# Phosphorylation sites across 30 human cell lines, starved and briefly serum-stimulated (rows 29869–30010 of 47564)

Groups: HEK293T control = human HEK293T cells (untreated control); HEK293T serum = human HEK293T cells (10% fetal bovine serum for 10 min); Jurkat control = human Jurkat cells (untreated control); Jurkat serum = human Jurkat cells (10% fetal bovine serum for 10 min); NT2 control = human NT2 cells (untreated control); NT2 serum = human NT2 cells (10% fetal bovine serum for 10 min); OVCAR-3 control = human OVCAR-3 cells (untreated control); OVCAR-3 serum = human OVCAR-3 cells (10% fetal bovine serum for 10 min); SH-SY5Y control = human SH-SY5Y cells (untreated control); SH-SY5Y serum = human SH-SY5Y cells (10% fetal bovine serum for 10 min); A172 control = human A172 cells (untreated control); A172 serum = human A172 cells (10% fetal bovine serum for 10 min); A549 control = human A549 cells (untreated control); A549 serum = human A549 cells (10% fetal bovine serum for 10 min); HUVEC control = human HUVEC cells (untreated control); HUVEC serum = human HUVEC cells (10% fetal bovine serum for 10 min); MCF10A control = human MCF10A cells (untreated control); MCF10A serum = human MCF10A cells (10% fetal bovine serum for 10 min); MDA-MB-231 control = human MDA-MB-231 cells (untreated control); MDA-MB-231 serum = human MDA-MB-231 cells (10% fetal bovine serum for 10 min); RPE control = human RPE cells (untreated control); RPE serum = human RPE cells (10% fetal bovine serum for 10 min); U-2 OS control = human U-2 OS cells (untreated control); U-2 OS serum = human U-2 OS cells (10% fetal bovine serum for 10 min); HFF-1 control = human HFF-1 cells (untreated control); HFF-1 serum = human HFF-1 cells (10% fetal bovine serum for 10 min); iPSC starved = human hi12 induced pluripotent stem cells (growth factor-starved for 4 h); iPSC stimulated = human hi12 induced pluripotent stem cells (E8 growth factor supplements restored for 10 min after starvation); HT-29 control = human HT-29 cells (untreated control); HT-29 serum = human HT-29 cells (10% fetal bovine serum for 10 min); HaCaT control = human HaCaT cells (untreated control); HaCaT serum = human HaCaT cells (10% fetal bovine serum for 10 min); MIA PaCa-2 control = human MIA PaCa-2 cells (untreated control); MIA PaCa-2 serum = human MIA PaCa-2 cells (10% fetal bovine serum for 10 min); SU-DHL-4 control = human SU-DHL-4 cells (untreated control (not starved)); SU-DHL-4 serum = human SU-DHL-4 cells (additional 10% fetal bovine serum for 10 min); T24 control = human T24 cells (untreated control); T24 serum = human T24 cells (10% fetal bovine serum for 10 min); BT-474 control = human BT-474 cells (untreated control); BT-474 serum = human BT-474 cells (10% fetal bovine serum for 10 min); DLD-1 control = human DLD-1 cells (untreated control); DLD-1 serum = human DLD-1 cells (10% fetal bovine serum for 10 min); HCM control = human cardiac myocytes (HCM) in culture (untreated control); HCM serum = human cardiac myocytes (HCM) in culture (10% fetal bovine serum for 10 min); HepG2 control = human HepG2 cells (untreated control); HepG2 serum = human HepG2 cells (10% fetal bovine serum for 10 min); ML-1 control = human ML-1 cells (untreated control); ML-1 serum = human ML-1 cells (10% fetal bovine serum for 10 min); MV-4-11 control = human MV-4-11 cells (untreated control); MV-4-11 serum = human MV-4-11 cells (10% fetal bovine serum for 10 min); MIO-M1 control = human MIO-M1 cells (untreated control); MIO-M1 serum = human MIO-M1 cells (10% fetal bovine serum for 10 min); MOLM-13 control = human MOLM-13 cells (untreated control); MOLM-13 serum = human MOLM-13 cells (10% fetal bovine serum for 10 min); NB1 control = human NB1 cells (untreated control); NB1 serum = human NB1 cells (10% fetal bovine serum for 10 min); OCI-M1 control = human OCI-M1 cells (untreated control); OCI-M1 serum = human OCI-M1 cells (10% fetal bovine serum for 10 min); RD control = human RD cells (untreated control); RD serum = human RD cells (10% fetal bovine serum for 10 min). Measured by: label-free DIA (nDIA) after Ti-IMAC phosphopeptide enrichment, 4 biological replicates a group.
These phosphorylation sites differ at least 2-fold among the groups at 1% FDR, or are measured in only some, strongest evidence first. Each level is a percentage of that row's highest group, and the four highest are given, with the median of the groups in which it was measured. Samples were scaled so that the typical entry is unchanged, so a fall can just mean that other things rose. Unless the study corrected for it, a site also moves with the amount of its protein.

| Gene | Residue | Protein id | Description | Levels |
| --- | --- | --- | --- | --- |
| HIVEP2 | S1613 | P31629 | Transcription factor HIVEP2 | MCF10A serum (100), MCF10A control (57), OCI-M1 serum (22), OCI-M1 control (19), median of 14 (9) |
| DSP | S1078 | P15924 | Desmoplakin | HaCaT control (100), HaCaT serum (99), MCF10A control (20), HepG2 control (16), median of 14 (9) |
| MICALL2 | T725 | Q8IY33 | MICAL-like protein 2 | MIO-M1 serum (100), MIO-M1 control (<1) |
| TBC1D16 | T487 | Q8TBP0 | TBC1 domain family member 16 | DLD-1 serum (100), A549 serum (80), NT2 serum (78), NT2 control (76), median of 24 (35) |
| MYBL2 | S452 | P10244 | Myb-related protein B | A549 control (100), iPSC stimulated (92), A549 serum (82), NB1 control (77), median of 44 (34) |
| R3HDM1 | S302 | Q15032 | R3H domain-containing protein 1 | ML-1 control (100), BT-474 control (87), HCM control (82), DLD-1 serum (67), median of 30 (10) |
| CTNNA1 | S453 | P35221 | Catenin alpha-1 | RPE control (100), HT-29 serum (57), RPE serum (34), U-2 OS control (26), median of 8 (23) |
| HMGB1 | S15 | P09429 | High mobility group protein B1 | SU-DHL-4 control (100), SU-DHL-4 serum (88), HT-29 serum (14), HT-29 control (10), median of 8 (7) |
| SFSWAP | S273 | Q12872 | Splicing factor, suppressor of white-apricot homolog | OCI-M1 serum (100), Jurkat control (97), Jurkat serum (96), OCI-M1 control (62), median of 20 (34) |
| FIP1L1 | Y113 | Q6UN15 | Pre-mRNA 3'-end-processing factor FIP1 | ML-1 serum (100), HepG2 serum (45), RD control (43), RD serum (42), median of 22 (9) |
| SLC12A9 | S658 | Q9BXP2 | Solute carrier family 12 member 9 | MV-4-11 control (100), MV-4-11 serum (95), MOLM-13 control (8), MOLM-13 serum (2) |
| APC | Y1376 | P25054 | Adenomatous polyposis coli protein | OCI-M1 control (100), A549 control (81), U-2 OS serum (63), ML-1 serum (58), median of 56 (24) |
| NUFIP2 | T260 | Q7Z417 | FMR1-interacting protein NUFIP2 | HT-29 control (100), HT-29 serum (57), T24 control (8), T24 serum (4), median of 6 (4) |
| CDCA2 | S874 | Q69YH5 | Cell division cycle-associated protein 2 | RD control (100), RD serum (86), iPSC stimulated (25), MOLM-13 control (13), median of 6 (13) |
| TASOR | S1551 | Q9UK61 | Protein TASOR | HaCaT control (100), MIA PaCa-2 serum (85), MIA PaCa-2 control (48), HepG2 control (20), median of 10 (11) |
| MKI67 | S1740 | P46013 | Proliferation marker protein Ki-67 | HaCaT control (100), OVCAR-3 control (77), OVCAR-3 serum (55), MDA-MB-231 serum (26), median of 14 (18) |
| ACTN4 | S447 | O43707 | Alpha-actinin-4 | HFF-1 control (100), HFF-1 serum (67), A172 serum (65), U-2 OS serum (62), median of 14 (55) |
| LMO7 | S1032 | Q8WWI1 | LIM domain only protein 7 | Jurkat serum (100), HepG2 serum (81), A172 serum (67), RPE control (60), median of 28 (31) |
| SRRM2 | S2449 | Q9UQ35 | Serine/arginine repetitive matrix protein 2 | HepG2 control (100), HepG2 serum (95), HFF-1 control (91), RPE control (87), median of 60 (60) |
| GON4L | S2107 | Q3T8J9 | GON-4-like protein | NT2 control (100), NT2 serum (96), Jurkat serum (68), OVCAR-3 control (67), median of 50 (29) |
| SHROOM2 | S174 | Q13796 | Protein Shroom2 | HUVEC serum (100), HUVEC control (87), BT-474 control (16), DLD-1 serum (9), median of 6 (9) |
| BPTF | S1300 | Q12830 | Nucleosome-remodeling factor subunit BPTF | HEK293T control (100), NT2 control (88), HEK293T serum (87), HepG2 serum (77), median of 60 (40) |
| STMN3 | S72 | Q9NZ72 | Stathmin-3 | Jurkat serum (100), NT2 control (13), NT2 serum (10), Jurkat control (9), median of 8 (8) |
| THRAP3 | S624 | Q9Y2W1 | Thyroid hormone receptor-associated protein 3 | SU-DHL-4 control (100), MIA PaCa-2 serum (70), NT2 control (64), SU-DHL-4 serum (63), median of 36 (23) |
| ERCC5 | T338 | P28715 | DNA excision repair protein ERCC-5 | MIA PaCa-2 control (100), HaCaT control (40), SU-DHL-4 serum (36), MIA PaCa-2 serum (35), median of 14 (19) |
| RAVER2 | S635 | Q9HCJ3 | Ribonucleoprotein PTB-binding 2 | Jurkat serum (100), Jurkat control (98), SH-SY5Y control (65), iPSC stimulated (65), median of 26 (17) |
| ASPM | S370 | Q8IZT6 | Abnormal spindle-like microcephaly-associated protein | BT-474 control (100), BT-474 serum (74), SH-SY5Y control (49), Jurkat control (39), median of 34 (19) |
| ZNF219 | S581 | Q9P2Y4 | Zinc finger protein 219 | NB1 control (100), NB1 serum (89), iPSC stimulated (83), HepG2 serum (79), median of 14 (53) |
| ACTN1 | S744 | P12814 | Alpha-actinin-1 | HFF-1 control (100), HUVEC serum (79), HFF-1 serum (56), HUVEC control (56), median of 8 (14) |
| VPS50 | S494 | Q96JG6 | Syndetin | HCM serum (100), SH-SY5Y control (99), HCM control (97), SH-SY5Y serum (93), median of 60 (65) |
| ACIN1 | S1104 | Q9UKV3 | Apoptotic chromatin condensation inducer in the nucleus | BT-474 serum (100), BT-474 control (77), A172 serum (35), ML-1 serum (33), median of 20 (12) |
| SETDB2 | S437 | Q96T68 | Histone-lysine N-methyltransferase SETDB2 | MV-4-11 control (100), SU-DHL-4 serum (84), MV-4-11 serum (81), SU-DHL-4 control (38), median of 8 (38) |
| GARS1 | S500 | P41250 | Glycine--tRNA ligase | HCM control (100), SU-DHL-4 serum (81), MIO-M1 serum (67), MIO-M1 control (64), median of 24 (35) |
| LAD1 | S301 | O00515 | Ladinin-1 | HaCaT control (100), HaCaT serum (62), OVCAR-3 control (53), OVCAR-3 serum (44), median of 18 (25) |
| PASK | T874 | Q96RG2 | PAS domain-containing serine/threonine-protein kinase | iPSC starved (100), MV-4-11 serum (97), OCI-M1 control (93), MV-4-11 control (92), median of 20 (51) |
| PDE11A | S163 | Q9HCR9 | Dual 3',5'-cyclic-AMP and -GMP phosphodiesterase 11A | MDA-MB-231 control (100), HepG2 control (41), HepG2 serum (35), MDA-MB-231 serum (23), median of 10 (18) |
| DVL3 | S700 | Q92997 | Segment polarity protein dishevelled homolog DVL-3 | RPE control (100), RD control (97), RD serum (75), U-2 OS serum (62), median of 24 (34) |
| NAV3 | T1092 | Q8IVL0 | Neuron navigator 3 | RD control (100), RD serum (99), HCM control (50), HCM serum (14), median of 8 (3) |
| C17orf75 | S18 | Q9HAS0 | Protein Njmu-R1 | T24 control (100), OVCAR-3 serum (86), SU-DHL-4 serum (80), T24 serum (73), median of 16 (39) |
| LPIN1 | S143 | Q14693 | Phosphatidate phosphatase LPIN1 | MCF10A serum (100), ML-1 serum (93), ML-1 control (86), U-2 OS serum (51), median of 16 (23) |
| ZFPM1 | S272 | Q8IX07 | Zinc finger protein ZFPM1 | OCI-M1 control (100), SH-SY5Y control (93), OCI-M1 serum (78), SH-SY5Y serum (41), median of 16 (7) |
| WASHC2C | S909 | Q9Y4E1 | WASH complex subunit 2C | T24 serum (100), HT-29 serum (53), HCM control (50), HT-29 control (41), median of 8 (30) |
| TASOR2 | S1807 | Q5VWN6 | Protein TASOR 2 | SU-DHL-4 serum (100), SU-DHL-4 control (99), HaCaT control (30), HaCaT serum (22), median of 12 (13) |
| TLN1 | Y70 | Q9Y490 | Talin-1 | HCM serum (100), HCM control (90), HFF-1 serum (88), HFF-1 control (79), median of 24 (33) |
| CSNK1G3 | S392 | Q9Y6M4 | Casein kinase I isoform gamma-3 | NB1 control (100), NB1 serum (78), RD serum (31), RD control (31), median of 6 (31) |
| SLC39A10 | T540 | Q9ULF5 | Zinc transporter ZIP10 | MIA PaCa-2 control (100), MIA PaCa-2 serum (81), T24 control (42), T24 serum (41), median of 10 (10) |
| IQSEC2 | S1158 | Q5JU85 | IQ motif and SEC7 domain-containing protein 2 | iPSC starved (100), A172 serum (97), A172 control (86), iPSC stimulated (80), median of 22 (34) |
| JPH1 | S413 | Q9HDC5 | Junctophilin-1 | Jurkat serum (100), iPSC stimulated (98), Jurkat control (96), HEK293T serum (85), median of 12 (49) |
| CTPS2 | S277 | Q9NRF8 | CTP synthase 2 | BT-474 control (100), NB1 control (92), NB1 serum (72), BT-474 serum (67), median of 16 (13) |
| YWHAH | S145 | Q04917 | 14-3-3 protein eta | MOLM-13 serum (100), MOLM-13 control (75), ML-1 control (2), ML-1 serum (<1) |
| HSP90AB1 | Y484 | P08238 | Heat shock protein HSP 90-beta | SU-DHL-4 control (100), OCI-M1 control (81), OCI-M1 serum (76), SU-DHL-4 serum (76), median of 10 (66) |
| MCC | S199 | P23508 | Colorectal mutant cancer protein | HUVEC control (100), MCF10A control (69), HCM control (68), HUVEC serum (65), median of 12 (16) |
| EP400 | T314 | Q96L91 | E1A-binding protein p400 | HEK293T serum (100), HEK293T control (80), HUVEC control (2), HUVEC serum (1), median of 6 (1) |
| HMMR | T703 | O75330 | Hyaluronan mediated motility receptor | BT-474 serum (100), iPSC stimulated (87), BT-474 control (86), DLD-1 control (74), median of 22 (24) |
| CCDC85C | Y270 | A6NKD9 | Coiled-coil domain-containing protein 85C | HepG2 serum (100), DLD-1 serum (90), HepG2 control (2), DLD-1 control (<1) |
| ATP6V1G2 | S3 | O95670 | V-type proton ATPase subunit G 2 | SH-SY5Y control (100), HEK293T control (99), SH-SY5Y serum (88), ML-1 control (73), median of 10 (30) |
| FAM83D | S430 | Q9H4H8 | Protein FAM83D | NB1 control (100), U-2 OS serum (68), NB1 serum (65), MIO-M1 serum (59), median of 12 (31) |
| SPP1 | S219 | P10451 | Osteopontin | iPSC stimulated (100), iPSC starved (86), HepG2 control (80), HepG2 serum (68), median of 10 (41) |
| BRSK2 | S427 | Q8IWQ3 | Serine/threonine-protein kinase BRSK2 | SH-SY5Y control (100), NT2 control (79), SH-SY5Y serum (68), A172 control (56), median of 10 (34) |
| ESCO2 | S312 | Q56NI9 | N-acetyltransferase ESCO2 | SU-DHL-4 serum (100), SU-DHL-4 control (80), Jurkat control (37), SH-SY5Y serum (27), median of 16 (13) |
| MKI67 | S969 | P46013 | Proliferation marker protein Ki-67 | SU-DHL-4 control (100), HaCaT control (94), DLD-1 serum (88), MOLM-13 control (86), median of 12 (14) |
| SZT2 | T1196 | Q5T011 | KICSTOR complex protein SZT2 | A172 control (100), MIO-M1 control (67), A172 serum (66), HFF-1 control (53), median of 8 (34) |
| RALY | S239 | Q9UKM9 | RNA-binding protein Raly | HepG2 control (100), HepG2 serum (94), HUVEC control (88), MDA-MB-231 serum (86), median of 24 (48) |
| KIF21B | S223 | O75037 | Kinesin-like protein KIF21B | SH-SY5Y control (100), SH-SY5Y serum (94), NB1 control (59), NB1 serum (56), median of 6 (56) |
| EGLN2 | S74 | Q96KS0 | Prolyl hydroxylase EGLN2 | BT-474 serum (100), BT-474 control (92), MOLM-13 control (61), SU-DHL-4 control (44), median of 12 (25) |
| SH2D3C | Y495 | Q8N5H7 | SH2 domain-containing protein 3C | HUVEC control (100), HUVEC serum (93), MV-4-11 control (13), SU-DHL-4 control (13), median of 12 (6) |
| AHNAK2 | S1836 | Q8IVF2 | Protein AHNAK2 | A172 serum (100), A172 control (82), MDA-MB-231 serum (3), MDA-MB-231 control (1) |
| SRRM2 | T2329 | Q9UQ35 | Serine/arginine repetitive matrix protein 2 | MIA PaCa-2 serum (100), MIA PaCa-2 control (90), T24 control (84), DLD-1 serum (82), median of 50 (37) |
| PLEKHG2 | S1163 | Q9H7P9 | Pleckstrin homology domain-containing family G member 2 | OVCAR-3 serum (100), U-2 OS serum (68), ML-1 serum (65), ML-1 control (64), median of 22 (34) |
| CD7 | S216 | P09564 | T-cell antigen CD7 | HepG2 serum (100), HepG2 control (80), Jurkat control (3), Jurkat serum (2) |
| BAG1 | S119 | Q99933 | BAG family molecular chaperone regulator 1 | SU-DHL-4 control (100), SU-DHL-4 serum (91), Jurkat control (41), OVCAR-3 control (18), median of 10 (16) |
| NAA10 | S213 | P41227 | N-alpha-acetyltransferase 10 | OCI-M1 serum (100), OCI-M1 control (98), OVCAR-3 serum (86), Jurkat serum (73), median of 30 (27) |
| CD2BP2 | S34 | O95400 | CD2 antigen cytoplasmic tail-binding protein 2 | SH-SY5Y serum (100), T24 control (92), A172 control (78), SH-SY5Y control (76), median of 26 (22) |
| DENND4A | S1286 | Q7Z401 | C-myc promoter-binding protein | MOLM-13 control (100), MOLM-13 serum (93), OCI-M1 serum (28), SU-DHL-4 serum (23), median of 12 (10) |
| ARID5B | S483 | Q14865 | AT-rich interactive domain-containing protein 5B | HFF-1 serum (100), HaCaT serum (68), HCM serum (55), HCM control (52), median of 22 (23) |
| PTH1R | S519 | Q03431 | Parathyroid hormone/parathyroid hormone-related peptide receptor | NT2 serum (100), NT2 control (98), HEK293T control (5), HEK293T serum (2) |
| TERF1 | S11 | P54274 | Telomeric repeat-binding factor 1 | NT2 control (100), Jurkat control (96), Jurkat serum (93), iPSC starved (81), median of 60 (43) |
| PPP6R1 | S232 | Q9UPN7 | Serine/threonine-protein phosphatase 6 regulatory subunit 1 | MOLM-13 serum (100), MOLM-13 control (96), Jurkat serum (26), SU-DHL-4 serum (19), median of 12 (14) |
| H1-2 | T4 | P16403 | Histone H1.2 | HepG2 control (100), HepG2 serum (82), HT-29 serum (55), MOLM-13 control (44), median of 16 (24) |
| ARHGAP32 | S709 | A7KAX9 | Rho GTPase-activating protein 32 | DLD-1 control (100), DLD-1 serum (77), HaCaT serum (58), HaCaT control (47), median of 10 (25) |
| VPS13D | T1345 | Q5THJ4 | Intermembrane lipid transfer protein VPS13D | OCI-M1 control (100), MIO-M1 control (95), OVCAR-3 serum (84), OCI-M1 serum (63), median of 28 (20) |
| APOBEC3F | S295 | Q8IUX4 | DNA dC->dU-editing enzyme APOBEC-3F | OCI-M1 serum (100), HCM control (96), MCF10A control (96), HCM serum (77), median of 16 (34) |
| RPS6 | T128 | P62753 | Small ribosomal subunit protein eS6 | MOLM-13 control (100), MOLM-13 serum (89), MV-4-11 control (3), MV-4-11 serum (<1) |
| MLPH | S420 | Q9BV36 | Melanophilin | BT-474 serum (100), BT-474 control (92), A549 serum (37), A549 control (29), median of 12 (11) |
| RABEP1 | T408 | Q15276 | Rab GTPase-binding effector protein 1 | NB1 serum (100), HCM control (82), HCM serum (39), NB1 control (<1) |
| TRIR | S111 | Q9BQ61 | Telomerase RNA component interacting RNase | BT-474 serum (100), BT-474 control (95), HEK293T serum (59), HEK293T control (45), median of 16 (31) |
| PRRC2B | S907 | Q5JSZ5 | Protein PRRC2B | HEK293T control (100), HEK293T serum (86), SH-SY5Y control (72), BT-474 control (49), median of 20 (23) |
| PCDHGA12 | S784 | O60330 | Protocadherin gamma-A12 | HCM serum (100), HCM control (83), MIO-M1 control (29), MIO-M1 serum (28), median of 6 (28) |
| CBFA2T2 | T592 | O43439 | Protein CBFA2T2 | HT-29 control (100), HT-29 serum (91), SH-SY5Y control (34), NB1 control (30), median of 16 (20) |
| RBMX | S208 | P38159 | RNA-binding motif protein, X chromosome | Jurkat control (100), NT2 control (100), SH-SY5Y control (97), Jurkat serum (96), median of 60 (50) |
| FAM83B | S571 | Q5T0W9 | Protein FAM83B | MCF10A serum (100), HT-29 serum (85), MCF10A control (76), HT-29 control (62), median of 10 (48) |
| CEP170 | S619 | Q5SW79 | Centrosomal protein of 170 kDa | U-2 OS serum (100), U-2 OS control (84), A172 serum (74), SH-SY5Y serum (71), median of 32 (37) |
| OTUD7B | S449 | Q6GQQ9 | OTU domain-containing protein 7B | MIA PaCa-2 serum (100), NT2 serum (81), U-2 OS serum (74), MIA PaCa-2 control (73), median of 54 (26) |
| NIPBL | S553 | Q6KC79 | Nipped-B-like protein | MIA PaCa-2 serum (100), ML-1 serum (95), MIA PaCa-2 control (92), BT-474 control (81), median of 26 (39) |
| RPL4 | S55 | P36578 | Large ribosomal subunit protein uL4 | HUVEC serum (100), HUVEC control (66), HCM serum (45), MOLM-13 serum (40), median of 22 (20) |
| USP15 | S229 | Q9Y4E8 | Ubiquitin carboxyl-terminal hydrolase 15 | MCF10A control (100), OCI-M1 control (98), Jurkat control (98), OCI-M1 serum (96), median of 60 (59) |
| PARK7 | Y67 | Q99497 | Parkinson disease protein 7 | NB1 serum (100), NB1 control (93), OVCAR-3 serum (87), OCI-M1 serum (45), median of 16 (20) |
| ADD1 | T494 | P35611 | Alpha-adducin | HCM control (100), RD control (62), RD serum (42), HCM serum (30), median of 8 (5) |
| ZNF609 | T878 | O15014 | Zinc finger protein 609 | HCM control (100), HCM serum (80), BT-474 control (72), BT-474 serum (49), median of 8 (3) |
| SUPT3H | S7 | O75486 | Transcription initiation protein SPT3 homolog | SH-SY5Y control (100), SH-SY5Y serum (84), MCF10A control (78), NB1 serum (74), median of 58 (35) |
| SPC24 | S11 | Q8NBT2 | Kinetochore protein Spc24 | U-2 OS serum (100), A172 serum (80), SH-SY5Y serum (76), U-2 OS control (55), median of 22 (12) |
| VPS35L | S108 | Q7Z3J2 | VPS35 endosomal protein-sorting factor-like | MOLM-13 serum (100), MOLM-13 control (71), OCI-M1 serum (52), HUVEC serum (32), median of 24 (19) |
| FOXN2 | S273 | P32314 | Forkhead box protein N2 | MIO-M1 serum (100), MV-4-11 control (56), MV-4-11 serum (50), U-2 OS serum (43), median of 24 (9) |
| LARP1 | S143 | Q6PKG0 | La-related protein 1 | Jurkat serum (100), Jurkat control (100), HEK293T control (77), iPSC stimulated (77), median of 60 (47) |
| PSD3 | T537 | Q9NYI0 | PH and SEC7 domain-containing protein 3 | HCM serum (100), HCM control (53), RD serum (13), RD control (12), median of 6 (12) |
| RAN | S135 | P62826 | GTP-binding nuclear protein Ran | SU-DHL-4 control (100), SU-DHL-4 serum (73), OCI-M1 control (64), OCI-M1 serum (27), median of 18 (9) |
| SEC16A | Y1390 | O15027 | Protein transport protein Sec16A | MIA PaCa-2 serum (100), MIA PaCa-2 control (99), A549 control (58), A549 serum (56), median of 8 (45) |
| ARHGEF26 | S22 | Q96DR7 | Rho guanine nucleotide exchange factor 26 | MDA-MB-231 serum (100), MDA-MB-231 control (79), MIO-M1 serum (21), U-2 OS serum (14), median of 8 (13) |
| MYL10 | S41 | Q9BUA6 | Myosin regulatory light chain 10 | RD control (100), RD serum (62), ML-1 serum (23), ML-1 control (20), median of 6 (20) |
| MYO9B | S1114 | Q13459 | Unconventional myosin-IXb | T24 serum (100), SU-DHL-4 serum (83), Jurkat control (74), MIA PaCa-2 control (64), median of 18 (17) |
| CASZ1 | S151 | Q86V15 | Zinc finger protein castor homolog 1 | HaCaT control (100), HaCaT serum (86), MIA PaCa-2 control (27), OVCAR-3 control (12), median of 8 (11) |
| FAM110B | S201 | Q8TC76 | Protein FAM110B | BT-474 control (100), BT-474 serum (90), U-2 OS control (26), HFF-1 control (19), median of 12 (7) |
| ARHGAP30 | S632 | Q7Z6I6 | Rho GTPase-activating protein 30 | SU-DHL-4 serum (100), SU-DHL-4 control (71), Jurkat control (37), Jurkat serum (<1) |
| PTPRA | S213 | P18433 | Receptor-type tyrosine-protein phosphatase alpha | T24 serum (100), T24 control (63), Jurkat serum (2), Jurkat control (<1) |
| CALD1 | S773 | Q05682 | Caldesmon | MIO-M1 control (100), MIO-M1 serum (83), HFF-1 control (46), HCM control (34), median of 10 (21) |
| YKT6 | Y120 | O15498 | Synaptobrevin homolog YKT6 | RD serum (100), ML-1 serum (87), MIO-M1 serum (59), A172 serum (51), median of 32 (11) |
| JMJD1C | T1231 | Q15652 | Probable JmjC domain-containing histone demethylation protein 2C | RD control (100), U-2 OS control (94), RD serum (91), SU-DHL-4 serum (88), median of 34 (32) |
| TUBB4B | S275 | P68371 | Tubulin beta-4B chain | MOLM-13 serum (100), SU-DHL-4 serum (94), MV-4-11 serum (39), OCI-M1 control (36), median of 14 (25) |
| SARG | S453 | Q9BW04 | Specifically androgen-regulated gene protein | MCF10A serum (100), HT-29 control (58), HT-29 serum (49), HaCaT serum (30), median of 10 (18) |
| NCL | T405 | P19338 | Nucleolin | MOLM-13 serum (100), HepG2 serum (97), MOLM-13 control (95), HepG2 control (51), median of 18 (17) |
| MARK3 | S383 | P27448 | MAP/microtubule affinity-regulating kinase 3 | OVCAR-3 serum (100), OVCAR-3 control (84), SH-SY5Y serum (23), MDA-MB-231 control (15), median of 12 (11) |
| PHIP | S677 | Q8WWQ0 | PH-interacting protein | T24 serum (100), OVCAR-3 serum (83), U-2 OS serum (47), OVCAR-3 control (9), median of 6 (9) |
| NFATC3 | S372 | Q12968 | Nuclear factor of activated T-cells, cytoplasmic 3 | Jurkat control (100), Jurkat serum (82), SU-DHL-4 serum (6), SU-DHL-4 control (5), median of 6 (5) |
| ABI1 | T191 | Q8IZP0 | Abl interactor 1 | T24 serum (100), T24 control (60), NT2 serum (49), ML-1 control (44), median of 14 (21) |
| FAM83H | S828 | Q6ZRV2 | Protein FAM83H | HaCaT control (100), HaCaT serum (19), DLD-1 control (<1), DLD-1 serum (<1) |
| MAP1B | T1925 | P46821 | Microtubule-associated protein 1B | HCM control (100), HCM serum (72), MIO-M1 serum (59), NB1 control (57), median of 12 (22) |
| GCN1 | S937 | Q92616 | Stalled ribosome sensor GCN1 | MOLM-13 control (100), MOLM-13 serum (94), A549 control (64), OCI-M1 serum (47), median of 12 (25) |
| EMC8 | S103 | O43402 | ER membrane protein complex subunit 8 | HaCaT control (100), SU-DHL-4 serum (77), SU-DHL-4 control (72), HaCaT serum (71), median of 18 (11) |
| NPHP3 | S1308 | Q7Z494 | Nephrocystin-3 | HCM serum (100), T24 serum (60), U-2 OS serum (45), MDA-MB-231 control (20), median of 12 (13) |
| ATP6V0A1 | T360 | Q93050 | V-type proton ATPase 116 kDa subunit a 1 | NB1 control (100), NB1 serum (89), OCI-M1 serum (23), MDA-MB-231 control (17), median of 10 (10) |
| SAMSN1 | S119 | Q9NSI8 | SAM domain-containing protein SAMSN-1 | OCI-M1 serum (100), OCI-M1 control (72), MOLM-13 control (70), MOLM-13 serum (64), median of 12 (9) |
| KNL1 | S1039 | Q8NG31 | Outer kinetochore KNL1 complex subunit KNL1 | BT-474 serum (100), NT2 serum (93), RD serum (85), SH-SY5Y serum (71), median of 26 (15) |
| RIPK3 | T224 | Q9Y572 | Receptor-interacting serine/threonine-protein kinase 3 | MV-4-11 serum (100), MV-4-11 control (67), MOLM-13 control (46), MOLM-13 serum (31), median of 12 (3) |
| KMT2C | Y1898 | Q8NEZ4 | Histone-lysine N-methyltransferase 2C | HT-29 serum (100), HT-29 control (95), RPE control (48), RPE serum (45), median of 6 (45) |
| NACC2 | Y159 | Q96BF6 | Nucleus accumbens-associated protein 2 | MIO-M1 serum (100), ML-1 control (94), RPE serum (94), U-2 OS serum (91), median of 32 (50) |
| TJP2 | S979 | Q9UDY2 | Tight junction protein 2 | MDA-MB-231 serum (100), HCM serum (58), MDA-MB-231 control (57), ML-1 serum (34), median of 14 (20) |
| GLI3 | S877 | P10071 | Transcriptional activator GLI3 | MIO-M1 serum (100), RD control (40), MDA-MB-231 serum (34), RD serum (21), median of 8 (19) |
| USP19 | S406 | O94966 | Ubiquitin carboxyl-terminal hydrolase 19 | U-2 OS serum (100), A172 serum (59), A172 control (37), MIA PaCa-2 control (22), median of 6 (22) |
| UCHL5 | S255 | Q9Y5K5 | Ubiquitin carboxyl-terminal hydrolase isozyme L5 | SH-SY5Y serum (100), MDA-MB-231 serum (77), A549 serum (69), U-2 OS serum (67), median of 28 (18) |
| CAMSAP3 | S380 | Q9P1Y5 | Calmodulin-regulated spectrin-associated protein 3 | BT-474 control (100), HepG2 serum (88), BT-474 serum (82), NB1 serum (55), median of 8 (51) |
| CAT | T511 | P04040 | Catalase | MOLM-13 serum (100), MV-4-11 serum (95), MOLM-13 control (77), MV-4-11 control (74), median of 6 (74) |
| GLI2 | S90 | P10070 | Zinc finger protein GLI2 | U-2 OS serum (100), U-2 OS control (57), iPSC starved (4), OVCAR-3 serum (3), median of 6 (3) |